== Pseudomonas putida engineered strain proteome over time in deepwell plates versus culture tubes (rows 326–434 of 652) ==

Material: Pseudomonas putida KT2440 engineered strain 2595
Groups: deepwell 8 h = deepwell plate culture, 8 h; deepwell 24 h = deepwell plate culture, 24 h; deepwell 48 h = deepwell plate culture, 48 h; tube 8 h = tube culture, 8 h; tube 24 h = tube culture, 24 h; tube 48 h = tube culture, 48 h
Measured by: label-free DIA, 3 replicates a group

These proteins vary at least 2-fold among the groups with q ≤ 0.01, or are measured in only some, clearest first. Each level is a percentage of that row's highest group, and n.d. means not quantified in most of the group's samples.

PP_0695 Uncharacterized protein  deepwell 8 h = 50, deepwell 24 h = n.d., deepwell 48 h = n.d., tube 8 h = 100, tube 24 h = 10, tube 48 h = n.d.
PP_2305 PNPLA domain-containing protein  deepwell 8 h = 22, deepwell 24 h = 52, deepwell 48 h = 100, tube 8 h = 21, tube 24 h = 34, tube 48 h = 91
PP_1893 Acyl-CoA dehydrogenase, putative  deepwell 8 h = 50, deepwell 24 h = 95, deepwell 48 h = 100, tube 8 h = 41, tube 24 h = 74, tube 48 h = 87
rlmM Ribosomal RNA large subunit methyltransferase M  deepwell 8 h = n.d., deepwell 24 h = n.d., deepwell 48 h = n.d., tube 8 h = 15, tube 24 h = 100, tube 48 h = 84
PP_3610 DNA alkylation repair protein  deepwell 8 h = 100, deepwell 24 h = 29, deepwell 48 h = n.d., tube 8 h = 90, tube 24 h = 14, tube 48 h = n.d.
eda 2-dehydro-3-deoxyphosphogluconate aldolase/4-hydroxy-2-oxoglutarate aldolase  deepwell 8 h = 81, deepwell 24 h = 75, deepwell 48 h = 33, tube 8 h = 100, tube 24 h = 73, tube 48 h = 38
trxB Thioredoxin reductase  deepwell 8 h = 100, deepwell 24 h = 98, deepwell 48 h = 43, tube 8 h = 90, tube 24 h = 96, tube 48 h = 86
PP_1504 Pilin assembly protein  deepwell 8 h = 20, deepwell 24 h = 62, deepwell 48 h = 66, tube 8 h = 24, tube 24 h = 65, tube 48 h = 100
cioA Ubiquinol oxidase subunit I, cyanide insensitive  deepwell 8 h = 33, deepwell 24 h = 71, deepwell 48 h = 100, tube 8 h = 27, tube 24 h = 92, tube 48 h = 100
PP_0283 Amino acid ABC transporter, ATP-binding protein  deepwell 8 h = 100, deepwell 24 h = 23, deepwell 48 h = 69, tube 8 h = 99, tube 24 h = 36, tube 48 h = 22
PP_0884 Dipeptide ABC transporter, periplasmic peptide-binding protein  deepwell 8 h = 87, deepwell 24 h = n.d., deepwell 48 h = n.d., tube 8 h = 100, tube 24 h = 19, tube 48 h = n.d.
acsA1 Acetyl-coenzyme A synthetase 1  deepwell 8 h = 38, deepwell 24 h = 38, deepwell 48 h = 41, tube 8 h = 49, tube 24 h = 100, tube 48 h = 77
gcvT Aminomethyltransferase  deepwell 8 h = 38, deepwell 24 h = 67, deepwell 48 h = 76, tube 8 h = 38, tube 24 h = 66, tube 48 h = 100
PP_3134 Conserved domain protein  deepwell 8 h = 53, deepwell 24 h = 100, deepwell 48 h = 72, tube 8 h = 53, tube 24 h = 90, tube 48 h = 35
hemH Ferrochelatase  deepwell 8 h = 59, deepwell 24 h = 100, deepwell 48 h = 98, tube 8 h = 33, tube 24 h = 19, tube 48 h = 13
PP_1879 Uncharacterized protein  deepwell 8 h = n.d., deepwell 24 h = 51, deepwell 48 h = 27, tube 8 h = 19, tube 24 h = 46, tube 48 h = 100
PP_1291 PhoH family protein  deepwell 8 h = 66, deepwell 24 h = 100, deepwell 48 h = 82, tube 8 h = 47, tube 24 h = 69, tube 48 h = 75
PP_4981 UPF0312 protein PP_4981  deepwell 8 h = 52, deepwell 24 h = 100, deepwell 48 h = 43, tube 8 h = 31, tube 24 h = 34, tube 48 h = 12
bglX Periplasmic beta-glucosidase  deepwell 8 h = 100, deepwell 24 h = 31, deepwell 48 h = n.d., tube 8 h = 74, tube 24 h = 35, tube 48 h = 17
pstB2 Phosphate import ATP-binding protein PstB 2  deepwell 8 h = 93, deepwell 24 h = 42, deepwell 48 h = 15, tube 8 h = 100, tube 24 h = 82, tube 48 h = 85
PP_4861 Uncharacterized protein  deepwell 8 h = 12, deepwell 24 h = n.d., deepwell 48 h = n.d., tube 8 h = n.d., tube 24 h = n.d., tube 48 h = 100
rep ATP-dependent DNA helicase Rep  deepwell 8 h = 75, deepwell 24 h = 29, deepwell 48 h = 20, tube 8 h = 100, tube 24 h = 57, tube 48 h = n.d.
dnaE DNA-directed DNA polymerase  deepwell 8 h = 93, deepwell 24 h = 36, deepwell 48 h = 28, tube 8 h = 100, tube 24 h = 62, tube 48 h = 32
PP_0167 Toxin secretion ATP-binding protein  deepwell 8 h = 100, deepwell 24 h = 66, deepwell 48 h = 76, tube 8 h = 58, tube 24 h = 53, tube 48 h = 16
icd Isocitrate dehydrogenase  deepwell 8 h = 48, deepwell 24 h = 87, deepwell 48 h = 100, tube 8 h = 39, tube 24 h = 67, tube 48 h = 100
PP_1743 Sodium:solute symporter family protein  deepwell 8 h = 20, deepwell 24 h = n.d., deepwell 48 h = n.d., tube 8 h = 100, tube 24 h = 65, tube 48 h = n.d.
htpG Chaperone protein HtpG  deepwell 8 h = 74, deepwell 24 h = 44, deepwell 48 h = 42, tube 8 h = 100, tube 24 h = 70, tube 48 h = 60
glgE Alpha-1,4-glucan:maltose-1-phosphate maltosyltransferase  deepwell 8 h = 42, deepwell 24 h = 87, deepwell 48 h = 100, tube 8 h = 37, tube 24 h = 55, tube 48 h = 69
sodA Superoxide dismutase  deepwell 8 h = n.d., deepwell 24 h = n.d., deepwell 48 h = 11, tube 8 h = n.d., tube 24 h = 39, tube 48 h = 100
ccoP-1 Cbb3-type cytochrome c oxidase subunit  deepwell 8 h = 100, deepwell 24 h = 56, deepwell 48 h = 47, tube 8 h = 100, tube 24 h = 65, tube 48 h = 44
phoP Transcriptional regulatory protein PhoP  deepwell 8 h = 33, deepwell 24 h = 52, deepwell 48 h = 67, tube 8 h = 31, tube 24 h = 37, tube 48 h = 100
PP_2380 Transporter  deepwell 8 h = 47, deepwell 24 h = 28, deepwell 48 h = 14, tube 8 h = 52, tube 24 h = 100, tube 48 h = 21
cmoB tRNA U34 carboxymethyltransferase  deepwell 8 h = 96, deepwell 24 h = 17, deepwell 48 h = n.d., tube 8 h = 100, tube 24 h = n.d., tube 48 h = n.d.
PP_2448 Gamma-glutamylputrescine oxidase  deepwell 8 h = 100, deepwell 24 h = 17, deepwell 48 h = 16, tube 8 h = 85, tube 24 h = 26, tube 48 h = 15
PP_2874 Uncharacterized protein  deepwell 8 h = 91, deepwell 24 h = n.d., deepwell 48 h = n.d., tube 8 h = 100, tube 24 h = 28, tube 48 h = n.d.
PP_0773 OmpA family protein  deepwell 8 h = 25, deepwell 24 h = 35, deepwell 48 h = 28, tube 8 h = 29, tube 24 h = 33, tube 48 h = 100
ccoO-1 Cytochrome c oxidase, cbb3-type, subunit II  deepwell 8 h = 81, deepwell 24 h = 49, deepwell 48 h = 49, tube 8 h = 100, tube 24 h = 66, tube 48 h = 40
PP_4305 Periplasmic thiosulfate-binding protein  deepwell 8 h = 100, deepwell 24 h = 77, deepwell 48 h = 26, tube 8 h = 92, tube 24 h = 85, tube 48 h = 16
ttg2E Toluene-tolerance protein  deepwell 8 h = 33, deepwell 24 h = 44, deepwell 48 h = 73, tube 8 h = 100, tube 24 h = 96, tube 48 h = 93
PP_0396 UPF0229 protein PP_0396  deepwell 8 h = 49, deepwell 24 h = 83, deepwell 48 h = 98, tube 8 h = 44, tube 24 h = 70, tube 48 h = 100
aroQ1 3-dehydroquinate dehydratase 1  deepwell 8 h = n.d., deepwell 24 h = 11, deepwell 48 h = 100, tube 8 h = n.d., tube 24 h = n.d., tube 48 h = 27
PP_5120 Aldehyde dehydrogenase  deepwell 8 h = 29, deepwell 24 h = 57, deepwell 48 h = 48, tube 8 h = 33, tube 24 h = 94, tube 48 h = 100
dctA C4-dicarboxylate transport protein  deepwell 8 h = 43, deepwell 24 h = n.d., deepwell 48 h = n.d., tube 8 h = 100, tube 24 h = 23, tube 48 h = 38
mutL DNA mismatch repair protein MutL  deepwell 8 h = 77, deepwell 24 h = 18, deepwell 48 h = 40, tube 8 h = 100, tube 24 h = 93, tube 48 h = 20
htpX Protease HtpX  deepwell 8 h = 76, deepwell 24 h = 25, deepwell 48 h = 55, tube 8 h = 100, tube 24 h = 12, tube 48 h = 91
PP_4539 Transcriptional regulator, LysR family  deepwell 8 h = 32, deepwell 24 h = 66, deepwell 48 h = 100, tube 8 h = 33, tube 24 h = 31, tube 48 h = 50
PP_5057 Peptidase, M23/M37 family  deepwell 8 h = 55, deepwell 24 h = 71, deepwell 48 h = 51, tube 8 h = 100, tube 24 h = 71, tube 48 h = 11
lpd3 Dihydrolipoyl dehydrogenase  deepwell 8 h = 95, deepwell 24 h = 100, deepwell 48 h = 21, tube 8 h = 98, tube 24 h = 61, tube 48 h = 51
PP_3099 Uricase/urate oxidase  deepwell 8 h = 48, deepwell 24 h = 84, deepwell 48 h = 100, tube 8 h = 47, tube 24 h = 94, tube 48 h = 93
lpxB Lipid-A-disaccharide synthase  deepwell 8 h = 100, deepwell 24 h = 14, deepwell 48 h = 17, tube 8 h = 58, tube 24 h = 21, tube 48 h = 20
PP_4870 Azurin  deepwell 8 h = 88, deepwell 24 h = 63, deepwell 48 h = 26, tube 8 h = 61, tube 24 h = 100, tube 48 h = 32
PP_2314 Class I SAM-dependent methyltransferase  deepwell 8 h = 77, deepwell 24 h = 27, deepwell 48 h = 22, tube 8 h = 100, tube 24 h = 61, tube 48 h = 42
cycA D-serine/D-alanine/glycine transporter  deepwell 8 h = 15, deepwell 24 h = n.d., deepwell 48 h = n.d., tube 8 h = 100, tube 24 h = n.d., tube 48 h = n.d.
xenA Xenobiotic reductase A  deepwell 8 h = 37, deepwell 24 h = 54, deepwell 48 h = 100, tube 8 h = 32, tube 24 h = 12, tube 48 h = 59
ispF 2-C-methyl-D-erythritol 2,4-cyclodiphosphate synthase  deepwell 8 h = 100, deepwell 24 h = 75, deepwell 48 h = 26, tube 8 h = 68, tube 24 h = 93, tube 48 h = 52
flhA Flagellar biosynthetic protein FlhA  deepwell 8 h = 16, deepwell 24 h = n.d., deepwell 48 h = n.d., tube 8 h = n.d., tube 24 h = 100, tube 48 h = n.d.
PP_2296 MarR family transcriptional regulator  deepwell 8 h = 64, deepwell 24 h = 100, deepwell 48 h = 17, tube 8 h = 83, tube 24 h = 51, tube 48 h = n.d.
fusB Elongation factor G 2  deepwell 8 h = 44, deepwell 24 h = 92, deepwell 48 h = 90, tube 8 h = 39, tube 24 h = 70, tube 48 h = 100
PP_3754 Beta-ketothiolase  deepwell 8 h = 58, deepwell 24 h = 91, deepwell 48 h = 100, tube 8 h = 38, tube 24 h = 70, tube 48 h = 85
PP_0743 Conserved protein with NAD(P)-binding Rossmann-fold domain  deepwell 8 h = 26, deepwell 24 h = 66, deepwell 48 h = 84, tube 8 h = 30, tube 24 h = 47, tube 48 h = 100
hisA 1-(5-phosphoribosyl)-5-[(5-phosphoribosylamino)methylideneamino] imidazole-4-carboxamide isomerase  deepwell 8 h = 100, deepwell 24 h = 85, deepwell 48 h = 36, tube 8 h = 96, tube 24 h = 83, tube 48 h = 47
msrB Peptide methionine sulfoxide reductase MsrB  deepwell 8 h = 88, deepwell 24 h = 100, deepwell 48 h = 26, tube 8 h = 95, tube 24 h = 98, tube 48 h = 61
PP_1749 Acetyltransferase, GNAT family  deepwell 8 h = 24, deepwell 24 h = 26, deepwell 48 h = 15, tube 8 h = 100, tube 24 h = 93, tube 48 h = 96
PP_4059 Trehalose synthase, putative  deepwell 8 h = 49, deepwell 24 h = 100, deepwell 48 h = 95, tube 8 h = 41, tube 24 h = 67, tube 48 h = 84
mqo2 Probable malate:quinone oxidoreductase 2  deepwell 8 h = 88, deepwell 24 h = 68, deepwell 48 h = 68, tube 8 h = 100, tube 24 h = 61, tube 48 h = 25
PP_0019 Uncharacterized protein  deepwell 8 h = 53, deepwell 24 h = 33, deepwell 48 h = 92, tube 8 h = 57, tube 24 h = 93, tube 48 h = 100
PP_0855 Ancillary SecYEG translocon subunit  deepwell 8 h = 98, deepwell 24 h = 76, deepwell 48 h = 60, tube 8 h = 100, tube 24 h = 52, tube 48 h = 20
selA L-seryl-tRNA(Sec) selenium transferase  deepwell 8 h = 79, deepwell 24 h = 43, deepwell 48 h = 41, tube 8 h = 100, tube 24 h = 63, tube 48 h = 59
PP_1849 Uncharacterized protein  deepwell 8 h = 24, deepwell 24 h = 52, deepwell 48 h = 77, tube 8 h = 20, tube 24 h = 100, tube 48 h = 73
PP_4316 D-isomer specific 2-hydroxyacid dehydrogenase family protein  deepwell 8 h = 80, deepwell 24 h = 76, deepwell 48 h = 100, tube 8 h = 30, tube 24 h = 27, tube 48 h = 38
ampC Beta-lactamase  deepwell 8 h = 87, deepwell 24 h = 54, deepwell 48 h = 16, tube 8 h = 100, tube 24 h = 93, tube 48 h = 23
rpmC Large ribosomal subunit protein uL29  deepwell 8 h = 92, deepwell 24 h = 77, deepwell 48 h = 39, tube 8 h = 100, tube 24 h = 83, tube 48 h = 68
rsmH Ribosomal RNA small subunit methyltransferase H  deepwell 8 h = 39, deepwell 24 h = 75, deepwell 48 h = 54, tube 8 h = 39, tube 24 h = 71, tube 48 h = 100
PP_0368 Acyl-CoA dehydrogenase, putative  deepwell 8 h = 49, deepwell 24 h = 76, deepwell 48 h = 72, tube 8 h = 55, tube 24 h = 91, tube 48 h = 100
nrdA Ribonucleoside-diphosphate reductase  deepwell 8 h = 95, deepwell 24 h = 56, deepwell 48 h = 63, tube 8 h = 100, tube 24 h = 68, tube 48 h = 48
pprA Alginate biosynthesis protein PprA  deepwell 8 h = 38, deepwell 24 h = 73, deepwell 48 h = 75, tube 8 h = 44, tube 24 h = 64, tube 48 h = 100
phhB Pterin-4-alpha-carbinolamine dehydratase  deepwell 8 h = 33, deepwell 24 h = 68, deepwell 48 h = 89, tube 8 h = 36, tube 24 h = 74, tube 48 h = 100
rmlA Glucose-1-phosphate thymidylyltransferase  deepwell 8 h = 100, deepwell 24 h = 79, deepwell 48 h = 37, tube 8 h = 97, tube 24 h = 76, tube 48 h = 63
PP_0397 Protein kinase  deepwell 8 h = 52, deepwell 24 h = 80, deepwell 48 h = 86, tube 8 h = 50, tube 24 h = 75, tube 48 h = 100
PP_3637 Sulfonate ABC transporter, ATP-binding protein, putative  deepwell 8 h = 94, deepwell 24 h = n.d., deepwell 48 h = n.d., tube 8 h = 100, tube 24 h = 17, tube 48 h = n.d.
PP_4602 Transcriptional regulator, AraC family  deepwell 8 h = 21, deepwell 24 h = 61, deepwell 48 h = 96, tube 8 h = n.d., tube 24 h = 44, tube 48 h = 100
clpB Chaperone protein ClpB  deepwell 8 h = 47, deepwell 24 h = 60, deepwell 48 h = 66, tube 8 h = 61, tube 24 h = 82, tube 48 h = 100
hslR Heat shock protein 15  deepwell 8 h = 21, deepwell 24 h = 19, deepwell 48 h = 14, tube 8 h = 100, tube 24 h = 85, tube 48 h = 82
PP_1486 Polyamine ABC transporter, periplasmic polyamine-binding protein  deepwell 8 h = 100, deepwell 24 h = 85, deepwell 48 h = 74, tube 8 h = 70, tube 24 h = 76, tube 48 h = 20
PP_2505 GAF domain/GGDEF domain protein  deepwell 8 h = 68, deepwell 24 h = 63, deepwell 48 h = 100, tube 8 h = 73, tube 24 h = 53, tube 48 h = 28
PP_1816 Alcohol dehydrogenase, zinc-containing  deepwell 8 h = 43, deepwell 24 h = 95, deepwell 48 h = 100, tube 8 h = 38, tube 24 h = 58, tube 48 h = 83
PP_3534 Transcriptional regulator, LysR family  deepwell 8 h = 18, deepwell 24 h = 19, deepwell 48 h = 20, tube 8 h = 27, tube 24 h = 37, tube 48 h = 100
motB Flagellar motor protein MotB  deepwell 8 h = 16, deepwell 24 h = n.d., deepwell 48 h = n.d., tube 8 h = 100, tube 24 h = n.d., tube 48 h = 94
PP_3216 Cysteine dioxygenase  deepwell 8 h = 97, deepwell 24 h = 61, deepwell 48 h = 100, tube 8 h = 23, tube 24 h = 20, tube 48 h = n.d.
cmoA Carboxy-S-adenosyl-L-methionine synthase  deepwell 8 h = 100, deepwell 24 h = 19, deepwell 48 h = 21, tube 8 h = 59, tube 24 h = 40, tube 48 h = 26
gltD Glutamate synthase, small subunit  deepwell 8 h = 100, deepwell 24 h = 77, deepwell 48 h = 75, tube 8 h = 81, tube 24 h = 54, tube 48 h = 46
PP_2942 Response regulator  deepwell 8 h = 65, deepwell 24 h = 46, deepwell 48 h = 41, tube 8 h = 71, tube 24 h = 100, tube 48 h = 26
bkdA1 2-oxoisovalerate dehydrogenase, alpha subunit  deepwell 8 h = n.d., deepwell 24 h = n.d., deepwell 48 h = 24, tube 8 h = 23, tube 24 h = 100, tube 48 h = 60
motA Flagellar motor protein MotA  deepwell 8 h = 56, deepwell 24 h = 27, deepwell 48 h = 64, tube 8 h = 100, tube 24 h = 29, tube 48 h = 25
astE Succinylglutamate desuccinylase  deepwell 8 h = 51, deepwell 24 h = 90, deepwell 48 h = 100, tube 8 h = 47, tube 24 h = 76, tube 48 h = 99
gacA DNA-binding response regulator GacA  deepwell 8 h = 100, deepwell 24 h = 78, deepwell 48 h = 37, tube 8 h = 69, tube 24 h = 69, tube 48 h = 30
PP_2206 Peptidase, U32 family  deepwell 8 h = 86, deepwell 24 h = 67, deepwell 48 h = 69, tube 8 h = 100, tube 24 h = 63, tube 48 h = 28
PP_5165 Lipoprotein, putative  deepwell 8 h = 62, deepwell 24 h = 45, deepwell 48 h = 25, tube 8 h = 60, tube 24 h = 100, tube 48 h = 44
PP_3135 Glycosyl transferase, putative  deepwell 8 h = 49, deepwell 24 h = 66, deepwell 48 h = 65, tube 8 h = 100, tube 24 h = 87, tube 48 h = 30
PP_1759 DSBA-like thioredoxin domain-containing protein  deepwell 8 h = 54, deepwell 24 h = 31, deepwell 48 h = 16, tube 8 h = 100, tube 24 h = 98, tube 48 h = 22
leuB 3-isopropylmalate dehydrogenase  deepwell 8 h = 93, deepwell 24 h = 83, deepwell 48 h = 44, tube 8 h = 100, tube 24 h = 95, tube 48 h = 70
PP_3108 Rhs-related protein  deepwell 8 h = 45, deepwell 24 h = 92, deepwell 48 h = 100, tube 8 h = 55, tube 24 h = 80, tube 48 h = 81
PP_0841 Rrf2 family protein  deepwell 8 h = 52, deepwell 24 h = 36, deepwell 48 h = 25, tube 8 h = 80, tube 24 h = 100, tube 48 h = 18
PP_0707 Membrane protein, putative  deepwell 8 h = 34, deepwell 24 h = 41, deepwell 48 h = 21, tube 8 h = 39, tube 24 h = 92, tube 48 h = 100
moaA GTP 3',8-cyclase  deepwell 8 h = 24, deepwell 24 h = n.d., deepwell 48 h = n.d., tube 8 h = 100, tube 24 h = n.d., tube 48 h = n.d.
PP_3784 Conserved domain protein  deepwell 8 h = 78, deepwell 24 h = 69, deepwell 48 h = 78, tube 8 h = 100, tube 24 h = 67, tube 48 h = 43
dusA tRNA-dihydrouridine(20/20a) synthase  deepwell 8 h = 74, deepwell 24 h = 81, deepwell 48 h = 100, tube 8 h = 23, tube 24 h = 27, tube 48 h = 39
PP_3370 Oxidoreductase, aldo/keto reductase family  deepwell 8 h = 80, deepwell 24 h = 100, deepwell 48 h = 85, tube 8 h = 27, tube 24 h = 31, tube 48 h = 59
hexR HTH-type transcriptional regulator HexR  deepwell 8 h = 22, deepwell 24 h = 87, deepwell 48 h = 43, tube 8 h = 32, tube 24 h = 99, tube 48 h = 100